Central carbon and nucleotide metabolites in human HTR-8/SVneo trophoblast cells after DCVC exposure for 6 or 12 hours

HTR-8/SVneo is an immortalized human first-trimester trophoblast line used to model extravillous trophoblasts of the placenta. Cells were given plain medium or 20 µM S-(1,2-dichlorovinyl)-L-cysteine (DCVC) for 6 or 12 hours. DCVC is a metabolite of the solvent trichloroethylene, formed through glutathione conjugation, and is known for its toxicity to kidney and placental cells. Glycolytic and pentose phosphate intermediates, acetyl-CoA, nucleotides and redox cofactors were quantified by HILIC mass spectrometry.

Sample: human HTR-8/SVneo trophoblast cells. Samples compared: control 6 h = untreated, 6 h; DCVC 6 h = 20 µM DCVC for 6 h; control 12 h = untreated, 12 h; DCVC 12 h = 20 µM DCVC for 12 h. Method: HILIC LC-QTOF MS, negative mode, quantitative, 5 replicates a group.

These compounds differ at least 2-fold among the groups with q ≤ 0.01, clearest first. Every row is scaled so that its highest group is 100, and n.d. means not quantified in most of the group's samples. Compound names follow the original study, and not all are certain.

* AMP [control 6 h = 33, DCVC 6 h = 100, control 12 h = 28, DCVC 12 h = 95]
* GMP [control 6 h = 31, DCVC 6 h = 100, control 12 h = 34, DCVC 12 h = 90]
* Glyceraldehyde 3-phosphate [control 6 h = 32, DCVC 6 h = 100, control 12 h = 38, DCVC 12 h = 75]
* Fructose 6-phosphate or Glucose 6-phosphate [control 6 h = 34, DCVC 6 h = 51, control 12 h = 36, DCVC 12 h = 100]
* GDP [control 6 h = 41, DCVC 6 h = 60, control 12 h = 38, DCVC 12 h = 100]
* NADH [control 6 h = 45, DCVC 6 h = 100, control 12 h = 30, DCVC 12 h = 41]
* ADP [control 6 h = 45, DCVC 6 h = 63, control 12 h = 44, DCVC 12 h = 100]
* Ribose 5-phosphate or Xylulose 5-phosphate [control 6 h = 53, DCVC 6 h = 100, control 12 h = 46, DCVC 12 h = 54]
* Acetyl-CoA [control 6 h = 58, DCVC 6 h = 96, control 12 h = 41, DCVC 12 h = 100]

AMP and GMP are about three times higher in DCVC-treated cells than in their matched controls at both 6 and 12 hours, which fits a drop in cellular energy charge. Glyceraldehyde 3-phosphate and NADH rise most at 6 hours, while hexose phosphates, GDP and ADP peak at 12 hours. Each treated group should be read against the control of the same duration.